## Proteome of Escherichia coli BW25113 wild type, ΔtusA and ΔmnmA strains, and ΔtusA under iron chelation, grown anaerobically with nitrate (rows 1–177 of 355)

Whole-cell extracts were taken from the E. coli K-12 strain BW25113 and from its single-gene deletion mutants lacking tusA or mnmA, all grown anaerobically in LB with potassium nitrate as the electron acceptor. TusA is a sulfur carrier that accepts persulfide sulfur from the cysteine desulfurase IscS and passes it on for molybdenum cofactor synthesis and for the mnm5s2U34 modification of tRNA, while MnmA is the enzyme that thiolates that uridine. The ΔtusA strain was also grown with the iron chelator 2,2'-dipyridyl, which starves cells of iron and relieves repression by the iron-responsive regulator Fur.

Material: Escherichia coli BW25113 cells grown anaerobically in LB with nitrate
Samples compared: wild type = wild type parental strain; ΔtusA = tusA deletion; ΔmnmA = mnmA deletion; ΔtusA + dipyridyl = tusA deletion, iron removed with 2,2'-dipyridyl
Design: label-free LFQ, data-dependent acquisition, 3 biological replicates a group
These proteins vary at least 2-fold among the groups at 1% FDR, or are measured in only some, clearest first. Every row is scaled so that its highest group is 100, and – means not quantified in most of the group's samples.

yncE (Uncharacterized protein YncE): wild type = <1, ΔtusA = <1, ΔmnmA = <1, ΔtusA + dipyridyl = 100; feoB (Fe(2+) transporter FeoB): wild type = <1, ΔtusA = <1, ΔmnmA = 2, ΔtusA + dipyridyl = 100; entE (Enterobactin synthase component E): wild type = –, ΔtusA = –, ΔmnmA = <1, ΔtusA + dipyridyl = 100; gadB (Glutamate decarboxylase beta): wild type = 100, ΔtusA = 19, ΔmnmA = 1, ΔtusA + dipyridyl = 21; tdcE (PFL-like enzyme TdcE): wild type = 100, ΔtusA = 3, ΔmnmA = <1, ΔtusA + dipyridyl = 2; feoA (Fe(2+) transport protein A): wild type = 1, ΔtusA = –, ΔmnmA = 2, ΔtusA + dipyridyl = 100; entF (Enterobactin synthase component F): wild type = <1, ΔtusA = <1, ΔmnmA = <1, ΔtusA + dipyridyl = 100; gadC (Glutamate/gamma-aminobutyrate antiporter): wild type = 100, ΔtusA = 12, ΔmnmA = <1, ΔtusA + dipyridyl = 10; ygeY (Uncharacterized protein YgeY): wild type = 3, ΔtusA = 100, ΔmnmA = 5, ΔtusA + dipyridyl = 2; tdcB (L-threonine dehydratase catabolic TdcB): wild type = 100, ΔtusA = 6, ΔmnmA = <1, ΔtusA + dipyridyl = 2; rpmF (Large ribosomal subunit protein bL32): wild type = 100, ΔtusA = 1, ΔmnmA = 2, ΔtusA + dipyridyl = 1; ygfK (Putative oxidoreductase YgfK): wild type = 2, ΔtusA = 100, ΔmnmA = –, ΔtusA + dipyridyl = –; efeO (Iron uptake system component EfeO): wild type = <1, ΔtusA = <1, ΔmnmA = 1, ΔtusA + dipyridyl = 100; hybA (Hydrogenase-2 operon protein HybA): wild type = 14, ΔtusA = 100, ΔmnmA = 45, ΔtusA + dipyridyl = 2; adiA (Biodegradative arginine decarboxylase): wild type = 46, ΔtusA = 100, ΔmnmA = 6, ΔtusA + dipyridyl = 56; hyaB (Hydrogenase-1 large chain): wild type = 72, ΔtusA = 100, ΔmnmA = 20, ΔtusA + dipyridyl = 4; nanM (N-acetylneuraminate epimerase): wild type = 43, ΔtusA = 33, ΔmnmA = 100, ΔtusA + dipyridyl = 10; gpmA (2,3-bisphosphoglycerate-dependent phosphoglycerate mutase): wild type = 17, ΔtusA = 10, ΔmnmA = 15, ΔtusA + dipyridyl = 100; slp (Outer membrane protein Slp): wild type = 100, ΔtusA = 67, ΔmnmA = 8, ΔtusA + dipyridyl = 58; fdnH (Formate dehydrogenase, nitrate-inducible, iron-sulfur subunit): wild type = 22, ΔtusA = 100, ΔmnmA = 47, ΔtusA + dipyridyl = 9; hdeB (Acid stress chaperone HdeB): wild type = 100, ΔtusA = 78, ΔmnmA = 8, ΔtusA + dipyridyl = 69; gatC (PTS system galactitol-specific EIIC component): wild type = 9, ΔtusA = 100, ΔmnmA = 52, ΔtusA + dipyridyl = 66; sufD (Iron-sulfur cluster assembly protein SufD): wild type = 21, ΔtusA = 10, ΔmnmA = 12, ΔtusA + dipyridyl = 100.
aidB (Putative acyl-CoA dehydrogenase AidB): wild type = 100, ΔtusA = 20, ΔmnmA = 6, ΔtusA + dipyridyl = 22; ycaC (Probable hydrolase YcaC): wild type = 100, ΔtusA = 14, ΔmnmA = 6, ΔtusA + dipyridyl = 24; glsA1 (Glutaminase 1): wild type = 100, ΔtusA = 27, ΔmnmA = 7, ΔtusA + dipyridyl = 24; acnA (Aconitate hydratase A): wild type = 100, ΔtusA = 18, ΔmnmA = 34, ΔtusA + dipyridyl = 10; tdcF (Putative reactive intermediate deaminase TdcF): wild type = 100, ΔtusA = 6, ΔmnmA = 5, ΔtusA + dipyridyl = 4; sodA (Superoxide dismutase [Mn]): wild type = 35, ΔtusA = 10, ΔmnmA = 18, ΔtusA + dipyridyl = 100; osmY (Osmotically-inducible protein Y): wild type = 100, ΔtusA = 5, ΔmnmA = 12, ΔtusA + dipyridyl = 7; lldD (L-lactate dehydrogenase): wild type = 4, ΔtusA = –, ΔmnmA = 100, ΔtusA + dipyridyl = 7; ansB (L-asparaginase 2): wild type = 56, ΔtusA = 100, ΔmnmA = 66, ΔtusA + dipyridyl = 13; narH (Respiratory nitrate reductase 1 beta chain): wild type = 71, ΔtusA = 100, ΔmnmA = 59, ΔtusA + dipyridyl = 14; hybC (Hydrogenase-2 large chain): wild type = 68, ΔtusA = 100, ΔmnmA = 84, ΔtusA + dipyridyl = 14; hybD (Hydrogenase 2 maturation protease): wild type = 43, ΔtusA = 100, ΔmnmA = 72, ΔtusA + dipyridyl = 13; dps (DNA protection during starvation protein): wild type = 100, ΔtusA = 14, ΔmnmA = 7, ΔtusA + dipyridyl = 3; ytfE (Iron-sulfur cluster repair protein YtfE): wild type = 36, ΔtusA = 16, ΔmnmA = 14, ΔtusA + dipyridyl = 100; fdoH (Formate dehydrogenase-O iron-sulfur subunit): wild type = 25, ΔtusA = 100, ΔmnmA = 56, ΔtusA + dipyridyl = 9; sufC (Probable ATP-dependent transporter SufC): wild type = 32, ΔtusA = 16, ΔmnmA = 18, ΔtusA + dipyridyl = 100; katG (Catalase-peroxidase): wild type = 100, ΔtusA = 48, ΔmnmA = 76, ΔtusA + dipyridyl = 17; ykgE (Uncharacterized protein YkgE): wild type = 13, ΔtusA = 100, ΔmnmA = 30, ΔtusA + dipyridyl = 11; thrA (Bifunctional aspartokinase/homoserine dehydrogenase 1): wild type = 100, ΔtusA = 7, ΔmnmA = 16, ΔtusA + dipyridyl = 6; frdA (Fumarate reductase flavoprotein subunit): wild type = 100, ΔtusA = 44, ΔmnmA = 65, ΔtusA + dipyridyl = 16; norV (Anaerobic nitric oxide reductase flavorubredoxin): wild type = 100, ΔtusA = 4, ΔmnmA = –, ΔtusA + dipyridyl = 3; grxC (Glutaredoxin 3): wild type = 16, ΔtusA = 64, ΔmnmA = 45, ΔtusA + dipyridyl = 100; yahO (Uncharacterized protein YahO): wild type = 100, ΔtusA = 11, ΔmnmA = 20, ΔtusA + dipyridyl = 10.
ykgF (Uncharacterized electron transport protein YkgF): wild type = 19, ΔtusA = 100, ΔmnmA = 36, ΔtusA + dipyridyl = 16; yjiM (Putative dehydratase subunit YjiM): wild type = 11, ΔtusA = 100, ΔmnmA = 92, ΔtusA + dipyridyl = –; fumA (Fumarate hydratase class I, aerobic): wild type = 40, ΔtusA = 63, ΔmnmA = 100, ΔtusA + dipyridyl = 20; sufB (Iron-sulfur cluster assembly protein SufB): wild type = 24, ΔtusA = 13, ΔmnmA = 12, ΔtusA + dipyridyl = 100; hypB (Hydrogenase maturation factor HypB): wild type = 56, ΔtusA = 100, ΔmnmA = 77, ΔtusA + dipyridyl = 16; sufE (Cysteine desulfuration protein SufE): wild type = 20, ΔtusA = –, ΔmnmA = 13, ΔtusA + dipyridyl = 100; yegP (UPF0339 protein YegP): wild type = 100, ΔtusA = 9, ΔmnmA = 19, ΔtusA + dipyridyl = 10; ftnA (Bacterial non-heme ferritin): wild type = 51, ΔtusA = 100, ΔmnmA = 61, ΔtusA + dipyridyl = 15; copA (Copper-exporting P-type ATPase): wild type = 16, ΔtusA = 53, ΔmnmA = 31, ΔtusA + dipyridyl = 100; nuoG (NADH-quinone oxidoreductase subunit G): wild type = 48, ΔtusA = 100, ΔmnmA = 78, ΔtusA + dipyridyl = 22; narG (Respiratory nitrate reductase 1 alpha chain): wild type = 73, ΔtusA = 100, ΔmnmA = 73, ΔtusA + dipyridyl = 22; bfr (Bacterioferritin): wild type = 100, ΔtusA = 48, ΔmnmA = 75, ΔtusA + dipyridyl = 15; sodB (Superoxide dismutase [Fe]): wild type = 70, ΔtusA = 75, ΔmnmA = 100, ΔtusA + dipyridyl = 18; sufS (Cysteine desulfurase): wild type = 38, ΔtusA = 15, ΔmnmA = 15, ΔtusA + dipyridyl = 100; cadA (Inducible lysine decarboxylase): wild type = 100, ΔtusA = 83, ΔmnmA = 19, ΔtusA + dipyridyl = 56; miaB (tRNA-2-methylthio-N(6)-dimethylallyladenosine synthase): wild type = 27, ΔtusA = 100, ΔmnmA = 70, ΔtusA + dipyridyl = 21; tdcC (Threonine/serine transporter TdcC): wild type = 100, ΔtusA = 15, ΔmnmA = –, ΔtusA + dipyridyl = 9; yahK (Aldehyde reductase YahK): wild type = 100, ΔtusA = 18, ΔmnmA = 20, ΔtusA + dipyridyl = 20; gltB (Glutamate synthase [NADPH] large chain): wild type = 42, ΔtusA = 47, ΔmnmA = 100, ΔtusA + dipyridyl = 23; glpD (Aerobic glycerol-3-phosphate dehydrogenase): wild type = 37, ΔtusA = 23, ΔmnmA = 31, ΔtusA + dipyridyl = 100; tdcG (L-serine dehydratase TdcG): wild type = 100, ΔtusA = 8, ΔmnmA = –, ΔtusA + dipyridyl = –; cirA (Colicin I receptor): wild type = 4, ΔtusA = –, ΔmnmA = 3, ΔtusA + dipyridyl = 100; cbpA (Curved DNA-binding protein): wild type = 100, ΔtusA = 40, ΔmnmA = 21, ΔtusA + dipyridyl = 33.
dadA (D-amino acid dehydrogenase): wild type = 100, ΔtusA = 22, ΔmnmA = 100, ΔtusA + dipyridyl = 27; uxaC (Uronate isomerase): wild type = 100, ΔtusA = 40, ΔmnmA = 44, ΔtusA + dipyridyl = 23; fumB (Fumarate hydratase class I, anaerobic): wild type = 55, ΔtusA = 100, ΔmnmA = 79, ΔtusA + dipyridyl = 16; sdhB (Succinate dehydrogenase iron-sulfur subunit): wild type = 73, ΔtusA = 36, ΔmnmA = 100, ΔtusA + dipyridyl = 20; dctA (Aerobic C4-dicarboxylate transport protein): wild type = 40, ΔtusA = 21, ΔmnmA = 100, ΔtusA + dipyridyl = 14; hcp (Hydroxylamine reductase): wild type = 79, ΔtusA = 77, ΔmnmA = 100, ΔtusA + dipyridyl = 23; ilvD (Dihydroxy-acid dehydratase): wild type = 100, ΔtusA = 17, ΔmnmA = 67, ΔtusA + dipyridyl = 20; osmC (Peroxiredoxin OsmC): wild type = 100, ΔtusA = 18, ΔmnmA = 21, ΔtusA + dipyridyl = 31; modA (Molybdate-binding protein ModA): wild type = 100, ΔtusA = 28, ΔmnmA = 53, ΔtusA + dipyridyl = 20; wrbA (NAD(P)H dehydrogenase (quinone)): wild type = 100, ΔtusA = 48, ΔmnmA = 71, ΔtusA + dipyridyl = 25; ilvB (Acetolactate synthase isozyme 1 large subunit): wild type = 100, ΔtusA = –, ΔmnmA = 12, ΔtusA + dipyridyl = –; sdaB (L-serine dehydratase 2): wild type = 35, ΔtusA = 100, ΔmnmA = 74, ΔtusA + dipyridyl = 17; aldA (Lactaldehyde dehydrogenase): wild type = 43, ΔtusA = 25, ΔmnmA = 100, ΔtusA + dipyridyl = 35; msrB (Peptide methionine sulfoxide reductase MsrB): wild type = 60, ΔtusA = 42, ΔmnmA = 100, ΔtusA + dipyridyl = 23; hycE (Formate hydrogenlyase subunit 5): wild type = 13, ΔtusA = 100, ΔmnmA = –, ΔtusA + dipyridyl = 34; moaC (Cyclic pyranopterin monophosphate synthase): wild type = 53, ΔtusA = 100, ΔmnmA = 28, ΔtusA + dipyridyl = 59; napA (Periplasmic nitrate reductase): wild type = 45, ΔtusA = 26, ΔmnmA = 100, ΔtusA + dipyridyl = –; pheA (Bifunctional chorismate mutase/prephenate dehydratase): wild type = 100, ΔtusA = –, ΔmnmA = 12, ΔtusA + dipyridyl = 9; uxuA (Mannonate dehydratase): wild type = 100, ΔtusA = 49, ΔmnmA = 81, ΔtusA + dipyridyl = 28; ykgG (Uncharacterized protein YkgG): wild type = 23, ΔtusA = 100, ΔmnmA = 36, ΔtusA + dipyridyl = 16; cspD (Cold shock-like protein CspD): wild type = 22, ΔtusA = 86, ΔmnmA = 100, ΔtusA + dipyridyl = 38; yjbJ (UPF0337 protein YjbJ): wild type = 100, ΔtusA = 17, ΔmnmA = 37, ΔtusA + dipyridyl = 23; sdhA (Succinate dehydrogenase flavoprotein subunit): wild type = 85, ΔtusA = 38, ΔmnmA = 100, ΔtusA + dipyridyl = 28.
hdeA (Acid stress chaperone HdeA): wild type = 94, ΔtusA = 40, ΔmnmA = 8, ΔtusA + dipyridyl = 100; yedE (Probable transporter YedE): wild type = 25, ΔtusA = 100, ΔmnmA = 85, ΔtusA + dipyridyl = 20; uxaB (Altronate oxidoreductase): wild type = 100, ΔtusA = 70, ΔmnmA = 58, ΔtusA + dipyridyl = 29; moaA (GTP 3',8-cyclase): wild type = –, ΔtusA = 100, ΔmnmA = 18, ΔtusA + dipyridyl = 26; torC (Cytochrome c-type protein TorC): wild type = –, ΔtusA = 100, ΔmnmA = –, ΔtusA + dipyridyl = 13; moaD (Molybdopterin synthase sulfur carrier subunit): wild type = 53, ΔtusA = 100, ΔmnmA = 25, ΔtusA + dipyridyl = 57; narI (Respiratory nitrate reductase 1 gamma chain): wild type = 93, ΔtusA = 100, ΔmnmA = 79, ΔtusA + dipyridyl = 23; pgl (6-phosphogluconolactonase): wild type = 100, ΔtusA = 28, ΔmnmA = 33, ΔtusA + dipyridyl = 31; moaB (Molybdenum cofactor biosynthesis protein B): wild type = 42, ΔtusA = 100, ΔmnmA = 28, ΔtusA + dipyridyl = 59; sufA (Iron-sulfur cluster assembly protein SufA): wild type = 35, ΔtusA = 7, ΔmnmA = 9, ΔtusA + dipyridyl = 100; cspA (Cold shock protein CspA): wild type = 31, ΔtusA = 61, ΔmnmA = 100, ΔtusA + dipyridyl = 62; lipA (Lipoyl synthase): wild type = 49, ΔtusA = 100, ΔmnmA = 90, ΔtusA + dipyridyl = 30; talA (Transaldolase A): wild type = 100, ΔtusA = 31, ΔmnmA = 56, ΔtusA + dipyridyl = 45; fucO (Lactaldehyde reductase): wild type = 67, ΔtusA = 91, ΔmnmA = 100, ΔtusA + dipyridyl = 33; mglB (D-galactose/methyl-galactoside binding periplasmic protein MglB): wild type = 91, ΔtusA = 41, ΔmnmA = 100, ΔtusA + dipyridyl = 29; ubiU (Ubiquinone biosynthesis protein UbiU): wild type = 27, ΔtusA = 100, ΔmnmA = 68, ΔtusA + dipyridyl = 21; acnB (Aconitate hydratase B): wild type = 100, ΔtusA = 51, ΔmnmA = 54, ΔtusA + dipyridyl = 34; uspG (Universal stress protein UP12): wild type = 100, ΔtusA = 42, ΔmnmA = 38, ΔtusA + dipyridyl = 28; malP (Maltodextrin phosphorylase): wild type = 100, ΔtusA = 41, ΔmnmA = 31, ΔtusA + dipyridyl = 33; frdB (Fumarate reductase iron-sulfur subunit): wild type = 100, ΔtusA = 23, ΔmnmA = 33, ΔtusA + dipyridyl = –; sucD (Succinate--CoA ligase [ADP-forming] subunit alpha): wild type = 57, ΔtusA = 34, ΔmnmA = 100, ΔtusA + dipyridyl = 53; speB (Agmatinase): wild type = 97, ΔtusA = 95, ΔmnmA = 100, ΔtusA + dipyridyl = 29; ydeN (Uncharacterized sulfatase YdeN): wild type = 100, ΔtusA = 52, ΔmnmA = 56, ΔtusA + dipyridyl = 32.
fdnG (Formate dehydrogenase, nitrate-inducible, major subunit): wild type = 61, ΔtusA = 44, ΔmnmA = 100, ΔtusA + dipyridyl = 35; gatD (Galactitol 1-phosphate 5-dehydrogenase): wild type = 33, ΔtusA = 100, ΔmnmA = 69, ΔtusA + dipyridyl = 88; rlmM (Ribosomal RNA large subunit methyltransferase M): wild type = 100, ΔtusA = 21, ΔmnmA = 24, ΔtusA + dipyridyl = 24; rpsU (Small ribosomal subunit protein bS21): wild type = 100, ΔtusA = 13, ΔmnmA = 15, ΔtusA + dipyridyl = 16; deoB (Phosphopentomutase): wild type = 51, ΔtusA = 36, ΔmnmA = 41, ΔtusA + dipyridyl = 100; ydbK (Probable pyruvate-flavodoxin oxidoreductase): wild type = 100, ΔtusA = 79, ΔmnmA = 87, ΔtusA + dipyridyl = 36; hflD (High frequency lysogenization protein HflD): wild type = 29, ΔtusA = 44, ΔmnmA = 100, ΔtusA + dipyridyl = 43; cysP (Thiosulfate-binding protein): wild type = 79, ΔtusA = 40, ΔmnmA = 100, ΔtusA + dipyridyl = 32; osmE (Osmotically-inducible putative lipoprotein OsmE): wild type = 100, ΔtusA = 26, ΔmnmA = 29, ΔtusA + dipyridyl = 24; ybaY (Uncharacterized lipoprotein YbaY): wild type = 100, ΔtusA = 19, ΔmnmA = 46, ΔtusA + dipyridyl = 19; nanK (N-acetylmannosamine kinase): wild type = 98, ΔtusA = 36, ΔmnmA = 100, ΔtusA + dipyridyl = 36; hybO (Hydrogenase-2 small chain): wild type = 32, ΔtusA = 100, ΔmnmA = 61, ΔtusA + dipyridyl = –; gatA (PTS system galactitol-specific EIIA component): wild type = 34, ΔtusA = 100, ΔmnmA = 48, ΔtusA + dipyridyl = 66; dkgA (Methylglyoxal reductase DkgA): wild type = 100, ΔtusA = 36, ΔmnmA = 45, ΔtusA + dipyridyl = 51; gcvT (Aminomethyltransferase): wild type = 100, ΔtusA = 38, ΔmnmA = 42, ΔtusA + dipyridyl = 35; hcr (NADH oxidoreductase HCR): wild type = 100, ΔtusA = 68, ΔmnmA = 73, ΔtusA + dipyridyl = 28; sucC (Succinate--CoA ligase [ADP-forming] subunit beta): wild type = 51, ΔtusA = 34, ΔmnmA = 100, ΔtusA + dipyridyl = 52; pheT (Phenylalanine--tRNA ligase beta subunit): wild type = 100, ΔtusA = 50, ΔmnmA = 56, ΔtusA + dipyridyl = 40; nuoI (NADH-quinone oxidoreductase subunit I): wild type = 47, ΔtusA = 100, ΔmnmA = 72, ΔtusA + dipyridyl = 25; treB (PTS system trehalose-specific EIIBC component): wild type = 32, ΔtusA = 100, ΔmnmA = 86, ΔtusA + dipyridyl = 36; fabI (Enoyl-[acyl-carrier-protein] reductase [NADH] FabI): wild type = 100, ΔtusA = 44, ΔmnmA = 35, ΔtusA + dipyridyl = 45; sucB (Dihydrolipoyllysine-residue succinyltransferase component of 2-oxoglutarate dehydrogenase complex): wild type = 45, ΔtusA = 39, ΔmnmA = 100, ΔtusA + dipyridyl = 48; yeaG (Serine/threonine kinase YeaG): wild type = 100, ΔtusA = 29, ΔmnmA = 37, ΔtusA + dipyridyl = 41.
ygeW (Putative carbamoyltransferase YgeW): wild type = 10, ΔtusA = 100, ΔmnmA = –, ΔtusA + dipyridyl = –; tktB (Transketolase 2): wild type = 100, ΔtusA = 34, ΔmnmA = 54, ΔtusA + dipyridyl = 58; ygiS (Probable deoxycholate-binding periplasmic protein YgiS): wild type = 40, ΔtusA = 76, ΔmnmA = 100, ΔtusA + dipyridyl = 25; metE (5-methyltetrahydropteroyltriglutamate--homocysteine methyltransferase): wild type = 68, ΔtusA = 37, ΔmnmA = 28, ΔtusA + dipyridyl = 100; grcA (Autonomous glycyl radical cofactor): wild type = 52, ΔtusA = 41, ΔmnmA = 70, ΔtusA + dipyridyl = 100; yghA (Uncharacterized oxidoreductase YghA): wild type = 100, ΔtusA = 35, ΔmnmA = 50, ΔtusA + dipyridyl = 37; kbp (Potassium binding protein Kbp): wild type = 100, ΔtusA = 30, ΔmnmA = 31, ΔtusA + dipyridyl = 28; yhcN (Uncharacterized protein YhcN): wild type = 100, ΔtusA = 25, ΔmnmA = 62, ΔtusA + dipyridyl = –; hmp (Flavohemoprotein): wild type = 75, ΔtusA = 35, ΔmnmA = 50, ΔtusA + dipyridyl = 100; fdnI (Formate dehydrogenase, nitrate-inducible, cytochrome b556(Fdn) subunit): wild type = –, ΔtusA = 100, ΔmnmA = 85, ΔtusA + dipyridyl = 17; iscR (HTH-type transcriptional regulator IscR): wild type = 52, ΔtusA = 26, ΔmnmA = 26, ΔtusA + dipyridyl = 100; ydiH (Uncharacterized protein YdiH): wild type = 28, ΔtusA = 85, ΔmnmA = 84, ΔtusA + dipyridyl = 100; thrC (Threonine synthase): wild type = 100, ΔtusA = 43, ΔmnmA = 55, ΔtusA + dipyridyl = 34; yedP (Mannosyl-3-phosphoglycerate phosphatase): wild type = 100, ΔtusA = 29, ΔmnmA = 54, ΔtusA + dipyridyl = 44; yniA (Probable ketoamine kinase YniA): wild type = 63, ΔtusA = 80, ΔmnmA = 100, ΔtusA + dipyridyl = 33; adhE (Bifunctional aldehyde-alcohol dehydrogenase AdhE): wild type = 79, ΔtusA = 54, ΔmnmA = 42, ΔtusA + dipyridyl = 100; ynjE (Thiosulfate sulfurtransferase YnjE): wild type = 76, ΔtusA = 100, ΔmnmA = 60, ΔtusA + dipyridyl = 32; gldA (Glycerol dehydrogenase): wild type = 100, ΔtusA = 85, ΔmnmA = 63, ΔtusA + dipyridyl = 38; fliC (Flagellin): wild type = 40, ΔtusA = –, ΔmnmA = 100, ΔtusA + dipyridyl = –; betB (Betaine aldehyde dehydrogenase): wild type = 42, ΔtusA = 29, ΔmnmA = 45, ΔtusA + dipyridyl = 100; thrB (Homoserine kinase): wild type = 100, ΔtusA = 25, ΔmnmA = 28, ΔtusA + dipyridyl = 24; aceB (Malate synthase A): wild type = 100, ΔtusA = 39, ΔmnmA = 70, ΔtusA + dipyridyl = 38; icd (Isocitrate dehydrogenase [NADP]): wild type = 100, ΔtusA = 50, ΔmnmA = 65, ΔtusA + dipyridyl = 43.
deoA (Thymidine phosphorylase): wild type = 100, ΔtusA = 46, ΔmnmA = 39, ΔtusA + dipyridyl = 64; cyoA (Cytochrome bo(3) ubiquinol oxidase subunit 2): wild type = 53, ΔtusA = 32, ΔmnmA = 100, ΔtusA + dipyridyl = 63; pheS (Phenylalanine--tRNA ligase alpha subunit): wild type = 100, ΔtusA = 53, ΔmnmA = 63, ΔtusA + dipyridyl = 41; cysI (Sulfite reductase [NADPH] hemoprotein beta-component): wild type = 41, ΔtusA = 26, ΔmnmA = 100, ΔtusA + dipyridyl = 23; ybjP (Uncharacterized lipoprotein YbjP): wild type = 100, ΔtusA = 41, ΔmnmA = 81, ΔtusA + dipyridyl = 32; moaE (Molybdopterin synthase catalytic subunit): wild type = 58, ΔtusA = 100, ΔmnmA = 30, ΔtusA + dipyridyl = 72; poxB (Pyruvate dehydrogenase [ubiquinone]): wild type = 100, ΔtusA = 39, ΔmnmA = 65, ΔtusA + dipyridyl = 48; uxuB (D-mannonate oxidoreductase): wild type = 95, ΔtusA = 62, ΔmnmA = 100, ΔtusA + dipyridyl = 37; speG (Spermidine N(1)-acetyltransferase): wild type = 41, ΔtusA = 100, ΔmnmA = 99, ΔtusA + dipyridyl = 88; fic (Probable protein adenylyltransferase Fic): wild type = 100, ΔtusA = 27, ΔmnmA = 32, ΔtusA + dipyridyl = 29; mnmG (tRNA uridine 5-carboxymethylaminomethyl modification enzyme MnmG): wild type = 39, ΔtusA = 78, ΔmnmA = 95, ΔtusA + dipyridyl = 100; obgE (GTPase ObgE/CgtA): wild type = 41, ΔtusA = 80, ΔmnmA = 100, ΔtusA + dipyridyl = 72; ilvN (Acetolactate synthase isozyme 1 small subunit): wild type = 100, ΔtusA = –, ΔmnmA = 23, ΔtusA + dipyridyl = –; hycI (Hydrogenase 3 maturation protease): wild type = 38, ΔtusA = 100, ΔmnmA = 24, ΔtusA + dipyridyl = 47; ogt (Methylated-DNA--protein-cysteine methyltransferase): wild type = 35, ΔtusA = 100, ΔmnmA = 34, ΔtusA + dipyridyl = 82; yqhD (NADPH-dependent aldehyde reductase YqhD): wild type = 100, ΔtusA = 43, ΔmnmA = 41, ΔtusA + dipyridyl = 40.

The iron-chelated ΔtusA cells have the highest levels of enterobactin synthesis enzymes (EntC, EntE, EntF), the ferrous iron transporter FeoA/FeoB, EfeO, SufD and manganese superoxide dismutase SodA, all known to be repressed by Fur when iron is plentiful. MnmA was not detected in the ΔmnmA strain. The wild type stands out for higher acid-resistance proteins (GadB, GadC, HdeB), the anaerobic threonine-degradation enzymes of the tdc operon and OsmY, a stationary-phase-like signature that may partly reflect differences in growth state between cultures and not only the deletions.